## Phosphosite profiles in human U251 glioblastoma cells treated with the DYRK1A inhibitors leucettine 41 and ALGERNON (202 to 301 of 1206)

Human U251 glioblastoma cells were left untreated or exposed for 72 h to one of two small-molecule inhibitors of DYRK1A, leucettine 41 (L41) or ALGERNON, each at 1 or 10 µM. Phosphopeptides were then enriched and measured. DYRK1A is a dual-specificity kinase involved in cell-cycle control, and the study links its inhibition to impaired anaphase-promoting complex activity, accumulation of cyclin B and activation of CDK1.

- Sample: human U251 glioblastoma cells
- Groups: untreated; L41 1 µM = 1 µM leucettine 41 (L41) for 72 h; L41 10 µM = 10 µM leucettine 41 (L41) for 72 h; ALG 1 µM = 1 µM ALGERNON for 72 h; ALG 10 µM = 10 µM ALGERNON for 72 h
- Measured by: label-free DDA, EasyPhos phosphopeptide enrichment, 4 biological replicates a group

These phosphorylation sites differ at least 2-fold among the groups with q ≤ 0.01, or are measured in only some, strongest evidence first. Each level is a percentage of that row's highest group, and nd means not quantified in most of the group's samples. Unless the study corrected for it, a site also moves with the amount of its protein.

DLX6 S127 (Homeobox protein DLX-6) [P56179]: untreated = 19, L41 1 µM = 33, L41 10 µM = 100, ALG 1 µM = 16, ALG 10 µM = nd; TKT S295 (Transketolase) [P29401]: untreated = 70, L41 1 µM = 100, L41 10 µM = 84, ALG 1 µM = 56, ALG 10 µM = 25; GFAP S398 (Glial fibrillary acidic protein) [P14136]: untreated = 60, L41 1 µM = 98, L41 10 µM = 100, ALG 1 µM = 53, ALG 10 µM = 27; ANLN S54 (Anillin) [Q9NQW6]: untreated = 53, L41 1 µM = 40, L41 10 µM = 43, ALG 1 µM = 56, ALG 10 µM = 100; TGFB1I1 S194 (Transforming growth factor beta-1-induced transcript 1 protein) [O43294]: untreated = 55, L41 1 µM = 61, L41 10 µM = 22, ALG 1 µM = 75, ALG 10 µM = 100; GEM S289 (GTP-binding protein GEM) [P55040]: untreated = 60, L41 1 µM = 54, L41 10 µM = 100, ALG 1 µM = 41, ALG 10 µM = 28; TP53BP1 S1104 (TP53-binding protein 1) [Q12888]: untreated = 76, L41 1 µM = 84, L41 10 µM = 100, ALG 1 µM = 65, ALG 10 µM = 31; ABLIM1 S706 (Actin-binding LIM protein 1) [O14639]: untreated = 55, L41 1 µM = 85, L41 10 µM = 100, ALG 1 µM = nd, ALG 10 µM = 21; EIF4ENIF1 S670 (Eukaryotic translation initiation factor 4E transporter) [Q9NRA8]: untreated = 100, L41 1 µM = 56, L41 10 µM = 38, ALG 1 µM = 78, ALG 10 µM = 42; SYNPO T783 (Synaptopodin) [Q8N3V7]: untreated = 88, L41 1 µM = 100, L41 10 µM = 27, ALG 1 µM = 55, ALG 10 µM = 25; MICAL3 S1371 ([F-actin]-monooxygenase MICAL3) [Q7RTP6]: untreated = 40, L41 1 µM = 38, L41 10 µM = 31, ALG 1 µM = 59, ALG 10 µM = 100; STK10 T952 (Serine/threonine-protein kinase 10) [O94804]: untreated = 62, L41 1 µM = 43, L41 10 µM = 39, ALG 1 µM = 100, ALG 10 µM = 95; TOM1 S355 (Target of Myb1 membrane trafficking protein) [O60784]: untreated = 68, L41 1 µM = 100, L41 10 µM = 85, ALG 1 µM = 86, ALG 10 µM = 25; SLC38A10 S997 (Solute carrier family 38 member 10) [Q9HBR0]: untreated = 100, L41 1 µM = 57, L41 10 µM = 24, ALG 1 µM = 68, ALG 10 µM = 51; MICAL3 S1337 ([F-actin]-monooxygenase MICAL3) [Q7RTP6]: untreated = 28, L41 1 µM = 27, L41 10 µM = 26, ALG 1 µM = 36, ALG 10 µM = 100; COBLL1 S438 (Cordon-bleu protein-like 1) [Q53SF7]: untreated = 24, L41 1 µM = 33, L41 10 µM = 30, ALG 1 µM = 46, ALG 10 µM = 100; ABLIM3 S504 (Actin-binding LIM protein 3) [O94929]: untreated = 77, L41 1 µM = 54, L41 10 µM = 32, ALG 1 µM = 80, ALG 10 µM = 100; TOP2A S1525 (DNA topoisomerase 2-alpha) [P11388]: untreated = 43, L41 1 µM = 27, L41 10 µM = 40, ALG 1 µM = 31, ALG 10 µM = 100.
ABLIM1 S431 (Actin-binding LIM protein 1) [O14639]: untreated = 100, L41 1 µM = 71, L41 10 µM = 47, ALG 1 µM = 79, ALG 10 µM = 26; TBX2 S360 (T-box transcription factor TBX2) [Q13207]: untreated = 33, L41 1 µM = 40, L41 10 µM = 100, ALG 1 µM = 36, ALG 10 µM = 21; RRP1B S513 (Ribosomal RNA processing protein 1 homolog B) [Q14684]: untreated = 57, L41 1 µM = 43, L41 10 µM = 37, ALG 1 µM = 59, ALG 10 µM = 100; ADD2 S613 (Beta-adducin) [P35612]: untreated = 47, L41 1 µM = 41, L41 10 µM = 40, ALG 1 µM = 58, ALG 10 µM = 100; BRD2 S301 (Bromodomain-containing protein 2) [P25440]: untreated = 85, L41 1 µM = 93, L41 10 µM = 100, ALG 1 µM = 66, ALG 10 µM = 33; TOP1 S10 (DNA topoisomerase 1) [P11387]: untreated = 44, L41 1 µM = 38, L41 10 µM = 39, ALG 1 µM = 50, ALG 10 µM = 100; METTL3 S50 (N(6)-adenosine-methyltransferase catalytic subunit METTL3) [Q86U44]: untreated = 100, L41 1 µM = 67, L41 10 µM = 40, ALG 1 µM = 76, ALG 10 µM = 42; MAPK3 Y204 (Mitogen-activated protein kinase 3) [P27361]: untreated = 27, L41 1 µM = 35, L41 10 µM = 40, ALG 1 µM = 100, ALG 10 µM = 29; SRRM1 S478 (Serine/arginine repetitive matrix protein 1) [Q8IYB3]: untreated = 42, L41 1 µM = 27, L41 10 µM = 31, ALG 1 µM = 37, ALG 10 µM = 100; ZEB2 S1122 (Zinc finger E-box-binding homeobox 2) [O60315]: untreated = 26, L41 1 µM = 52, L41 10 µM = 100, ALG 1 µM = 27, ALG 10 µM = 25; RSL1D1 S427 (Ribosomal L1 domain-containing protein 1) [O76021]: untreated = 60, L41 1 µM = 39, L41 10 µM = 42, ALG 1 µM = 53, ALG 10 µM = 100; EML4 T897 (Echinoderm microtubule-associated protein-like 4) [Q9HC35]: untreated = 100, L41 1 µM = 69, L41 10 µM = 31, ALG 1 µM = 96, ALG 10 µM = 43; CDC20 S51 (Cell division cycle protein 20 homolog) [Q12834]: untreated = 42, L41 1 µM = 36, L41 10 µM = 50, ALG 1 µM = 46, ALG 10 µM = 100; HNRNPA1 S6 (Heterogeneous nuclear ribonucleoprotein A1) [P09651]: untreated = 100, L41 1 µM = 95, L41 10 µM = 92, ALG 1 µM = 67, ALG 10 µM = 44; MAPT S713 (Microtubule-associated protein) [P10636]: untreated = 52, L41 1 µM = 82, L41 10 µM = 100, ALG 1 µM = 57, ALG 10 µM = 23; IRS1 S3 (Insulin receptor substrate 1) [P35568]: untreated = 47, L41 1 µM = 44, L41 10 µM = 33, ALG 1 µM = 43, ALG 10 µM = 100; PSD4 S1020 (PH and SEC7 domain-containing protein 4) [Q8NDX1]: untreated = 61, L41 1 µM = 100, L41 10 µM = 22, ALG 1 µM = 97, ALG 10 µM = 39; SH3KBP1 S587 (SH3 domain-containing kinase-binding protein 1) [Q96B97]: untreated = 100, L41 1 µM = 64, L41 10 µM = 47, ALG 1 µM = 80, ALG 10 µM = 36.
CDK1/CDK3 T14 (Cyclin-dependent kinase 1) [P06493]: untreated = 44, L41 1 µM = 42, L41 10 µM = 65, ALG 1 µM = 51, ALG 10 µM = 100; DNAJA2 S394 and/or S395 (DnaJ homolog subfamily A member 2) [O60884]: untreated = 73, L41 1 µM = 55, L41 10 µM = 27, ALG 1 µM = 88, ALG 10 µM = 100; SYNPO S779 (Synaptopodin) [Q8N3V7]: untreated = 91, L41 1 µM = 100, L41 10 µM = 27, ALG 1 µM = 60, ALG 10 µM = 28; LIMCH1 S973 (LIM and calponin homology domains-containing protein 1) [Q9UPQ0]: untreated = 44, L41 1 µM = 73, L41 10 µM = 100, ALG 1 µM = 48, ALG 10 µM = 36; SQSTM1 T269 (Sequestosome-1) [Q13501]: untreated = 100, L41 1 µM = 34, L41 10 µM = 17, ALG 1 µM = 55, ALG 10 µM = 22; TGFB1I1 S137 (Transforming growth factor beta-1-induced transcript 1 protein) [O43294]: untreated = 60, L41 1 µM = 60, L41 10 µM = 42, ALG 1 µM = 76, ALG 10 µM = 100; ARHGAP29 S519 (Rho GTPase-activating protein 29) [Q52LW3]: untreated = 100, L41 1 µM = 55, L41 10 µM = 33, ALG 1 µM = 96, ALG 10 µM = 95; MKI67 S584 (Proliferation marker protein Ki-67) [P46013]: untreated = 28, L41 1 µM = 41, L41 10 µM = 50, ALG 1 µM = 44, ALG 10 µM = 100; TRA2B S14 (Transformer-2 protein homolog beta) [P62995]: untreated = 21, L41 1 µM = 98, L41 10 µM = 100, ALG 1 µM = 15, ALG 10 µM = 57; COBLL1 S441 (Cordon-bleu protein-like 1) [Q53SF7]: untreated = 25, L41 1 µM = 24, L41 10 µM = 19, ALG 1 µM = 33, ALG 10 µM = 100; OGFR S597 (Opioid growth factor receptor) [Q9NZT2]: untreated = 100, L41 1 µM = 64, L41 10 µM = 89, ALG 1 µM = 64, ALG 10 µM = 28; WIZ S1127 and/or S1134 (Protein Wiz) [O95785]: untreated = 42, L41 1 µM = 27, L41 10 µM = 41, ALG 1 µM = 48, ALG 10 µM = 100; SPP1 S62 (Osteopontin) [P10451]: untreated = 100, L41 1 µM = 36, L41 10 µM = 16, ALG 1 µM = 78, ALG 10 µM = 64; RPS6 S235 (Small ribosomal subunit protein eS6) [P62753]: untreated = 73, L41 1 µM = 63, L41 10 µM = 37, ALG 1 µM = 79, ALG 10 µM = 100; ABCC3 S281 (ATP-binding cassette sub-family C member 3) [O15438]: untreated = 100, L41 1 µM = 60, L41 10 µM = 40, ALG 1 µM = 80, ALG 10 µM = 85; ZYX S308 (Zyxin) [Q15942]: untreated = 44, L41 1 µM = 33, L41 10 µM = 32, ALG 1 µM = 54, ALG 10 µM = 100; NIFK T234 and/or T238 (MKI67 FHA domain-interacting nucleolar phosphoprotein) [Q9BYG3]: untreated = 51, L41 1 µM = 33, L41 10 µM = 27, ALG 1 µM = 38, ALG 10 µM = 100; CLN6 S31 (Ceroid-lipofuscinosis neuronal protein 6) [Q9NWW5]: untreated = 65, L41 1 µM = 48, L41 10 µM = 37, ALG 1 µM = 53, ALG 10 µM = 100.
COBLL1 T260 (Cordon-bleu protein-like 1) [Q53SF7]: untreated = 36, L41 1 µM = 42, L41 10 µM = 40, ALG 1 µM = 54, ALG 10 µM = 100; MARCKS S167 (Myristoylated alanine-rich C-kinase substrate) [P29966]: untreated = 42, L41 1 µM = 38, L41 10 µM = 36, ALG 1 µM = 50, ALG 10 µM = 100; TBC1D4 S588 (TBC1 domain family member 4) [O60343]: untreated = 90, L41 1 µM = 35, L41 10 µM = 27, ALG 1 µM = 97, ALG 10 µM = 100; TTK S821 (Dual specificity protein kinase TTK) [P33981]: untreated = 46, L41 1 µM = 35, L41 10 µM = 63, ALG 1 µM = 53, ALG 10 µM = 100; FAM64A S16 (Protein FAM64A) [I3L419]: untreated = 42, L41 1 µM = 41, L41 10 µM = 69, ALG 1 µM = 41, ALG 10 µM = 100; SPG11 S1961 (Spatacsin) [Q96JI7]: untreated = 72, L41 1 µM = 92, L41 10 µM = 100, ALG 1 µM = 76, ALG 10 µM = 26; DPYSL3 S536 (Dihydropyrimidinase-related protein 3) [Q14195]: untreated = 39, L41 1 µM = 30, L41 10 µM = 41, ALG 1 µM = 44, ALG 10 µM = 100; SIPA1L1 S1181 (Signal-induced proliferation-associated 1-like protein 1) [O43166]: untreated = 100, L41 1 µM = 66, L41 10 µM = 30, ALG 1 µM = 72, ALG 10 µM = 31; RPAP1 S72 (RNA polymerase II-associated protein 1) [Q9BWH6]: untreated = 51, L41 1 µM = 35, L41 10 µM = 47, ALG 1 µM = 48, ALG 10 µM = 100; NIBAN2 S681 (Protein Niban 2) [Q96TA1]: untreated = 72, L41 1 µM = 50, L41 10 µM = 36, ALG 1 µM = 79, ALG 10 µM = 100; UBAP2L S439 (Ubiquitin-associated protein 2-like) [Q14157]: untreated = 53, L41 1 µM = 39, L41 10 µM = 49, ALG 1 µM = 59, ALG 10 µM = 100; QSOX2 S578 (Sulfhydryl oxidase 2) [Q6ZRP7]: untreated = 92, L41 1 µM = 60, L41 10 µM = 25, ALG 1 µM = 81, ALG 10 µM = 100; SIPA1L1 S1549 (Signal-induced proliferation-associated 1-like protein 1) [O43166]: untreated = 63, L41 1 µM = 75, L41 10 µM = 100, ALG 1 µM = 66, ALG 10 µM = 36; CHAF1B S458 (Chromatin assembly factor 1 subunit B) [Q13112]: untreated = 52, L41 1 µM = 40, L41 10 µM = 48, ALG 1 µM = 48, ALG 10 µM = 100; RPS6KA3 S375 (Ribosomal protein S6 kinase alpha-3) [P51812]: untreated = 23, L41 1 µM = 21, L41 10 µM = 28, ALG 1 µM = 100, ALG 10 µM = 31; BCKDHA S337 (2-oxoisovalerate dehydrogenase subunit alpha, mitochondrial) [P12694]: untreated = 24, L41 1 µM = 37, L41 10 µM = 100, ALG 1 µM = 25, ALG 10 µM = 37; KANK2 T14 (KN motif and ankyrin repeat domain-containing protein 2) [Q63ZY3]: untreated = 100, L41 1 µM = 83, L41 10 µM = 33, ALG 1 µM = 83, ALG 10 µM = 61; BRD2 S298 (Bromodomain-containing protein 2) [P25440]: untreated = 86, L41 1 µM = 89, L41 10 µM = 100, ALG 1 µM = 68, ALG 10 µM = 28.
NUP153 S619 (Nuclear pore complex protein Nup153) [P49790]: untreated = 47, L41 1 µM = 34, L41 10 µM = 40, ALG 1 µM = 48, ALG 10 µM = 100; MAP2 S1790 (Microtubule-associated protein 2) [P11137]: untreated = 64, L41 1 µM = 86, L41 10 µM = 100, ALG 1 µM = 69, ALG 10 µM = 41; MKI67 T2406 (Proliferation marker protein Ki-67) [P46013]: untreated = 40, L41 1 µM = 39, L41 10 µM = 49, ALG 1 µM = 47, ALG 10 µM = 100; SORBS2 S259 (Sorbin and SH3 domain-containing protein 2) [O94875]: untreated = 70, L41 1 µM = 62, L41 10 µM = 39, ALG 1 µM = 58, ALG 10 µM = 100; ERBIN S444 (Erbin) [Q96RT1]: untreated = 28, L41 1 µM = 61, L41 10 µM = 100, ALG 1 µM = 37, ALG 10 µM = 22; CLASP2 S489 (CLIP-associating protein 2) [O75122]: untreated = 46, L41 1 µM = 36, L41 10 µM = 22, ALG 1 µM = 48, ALG 10 µM = 100; STIM1 S608 (Stromal interaction molecule 1) [Q13586]: untreated = 52, L41 1 µM = 61, L41 10 µM = 100, ALG 1 µM = 42, ALG 10 µM = 30; PHLDB2 T404 (Pleckstrin homology-like domain family B member 2) [Q86SQ0]: untreated = 100, L41 1 µM = 43, L41 10 µM = 31, ALG 1 µM = 67, ALG 10 µM = 56; NOP2 S732 (28S rRNA (cytosine(4447)-C(5))-methyltransferase) [P46087]: untreated = 56, L41 1 µM = 43, L41 10 µM = 45, ALG 1 µM = 58, ALG 10 µM = 100; SPAG9 S815 (C-Jun-amino-terminal kinase-interacting protein 4) [O60271]: untreated = 51, L41 1 µM = 73, L41 10 µM = 100, ALG 1 µM = 65, ALG 10 µM = 35; EIF4G1 S1209 (Eukaryotic translation initiation factor 4 gamma 1) [Q04637]: untreated = 96, L41 1 µM = 95, L41 10 µM = 100, ALG 1 µM = 75, ALG 10 µM = 34; CDH11 S788 (Cadherin-11) [P55287]: untreated = 86, L41 1 µM = 100, L41 10 µM = 97, ALG 1 µM = 68, ALG 10 µM = 38; TMEM45A S271 (Transmembrane protein 45A) [Q9NWC5]: untreated = 58, L41 1 µM = 45, L41 10 µM = 26, ALG 1 µM = 100, ALG 10 µM = 99; PBXIP1 S469 (Pre-B-cell leukemia transcription factor-interacting protein 1) [Q96AQ6]: untreated = 100, L41 1 µM = 55, L41 10 µM = 21, ALG 1 µM = 55, ALG 10 µM = 33; ADD2 S617 (Beta-adducin) [P35612]: untreated = 46, L41 1 µM = 42, L41 10 µM = 40, ALG 1 µM = 60, ALG 10 µM = 100; MAP1B T2067 (Microtubule-associated protein 1B) [P46821]: untreated = 45, L41 1 µM = 39, L41 10 µM = 39, ALG 1 µM = 58, ALG 10 µM = 100; CDK1/CDK3 Y15 (Cyclin-dependent kinase 1) [P06493]: untreated = 43, L41 1 µM = 42, L41 10 µM = 65, ALG 1 µM = 51, ALG 10 µM = 100; TRIP11 S1842 (Thyroid receptor-interacting protein 11) [Q15643]: untreated = 49, L41 1 µM = 100, L41 10 µM = 55, ALG 1 µM = 90, ALG 10 µM = 18.
PPP1R13L S110 (RelA-associated inhibitor) [Q8WUF5]: untreated = 42, L41 1 µM = 34, L41 10 µM = nd, ALG 1 µM = 42, ALG 10 µM = 100; FAM117B S136 (Protein FAM117B) [Q6P1L5]: untreated = 100, L41 1 µM = 32, L41 10 µM = nd, ALG 1 µM = 62, ALG 10 µM = nd; MICAL3 S649 ([F-actin]-monooxygenase MICAL3) [Q7RTP6]: untreated = 40, L41 1 µM = 33, L41 10 µM = 29, ALG 1 µM = 48, ALG 10 µM = 100; PPP1R13L S113 (RelA-associated inhibitor) [Q8WUF5]: untreated = 42, L41 1 µM = 34, L41 10 µM = 46, ALG 1 µM = 42, ALG 10 µM = 100; ANKRD17 S2059 (Ankyrin repeat domain-containing protein 17) [O75179]: untreated = 100, L41 1 µM = 33, L41 10 µM = 30, ALG 1 µM = 77, ALG 10 µM = 51; MYBBP1A S1314 (Myb-binding protein 1A) [Q9BQG0]: untreated = 42, L41 1 µM = 32, L41 10 µM = 28, ALG 1 µM = 41, ALG 10 µM = 100; CAST S366 (Calpastatin) [P20810]: untreated = 57, L41 1 µM = 37, L41 10 µM = 34, ALG 1 µM = 66, ALG 10 µM = 100; RETREG2 S344 (Reticulophagy regulator 2) [Q8NC44]: untreated = 21, L41 1 µM = 33, L41 10 µM = 100, ALG 1 µM = 37, ALG 10 µM = 29; ERRFI1 T131 (ERBB receptor feedback inhibitor 1) [Q9UJM3]: untreated = 32, L41 1 µM = 34, L41 10 µM = 31, ALG 1 µM = 57, ALG 10 µM = 100; IBTK S1045 (Inhibitor of Bruton tyrosine kinase) [Q9P2D0]: untreated = 98, L41 1 µM = 83, L41 10 µM = 33, ALG 1 µM = 100, ALG 10 µM = 67.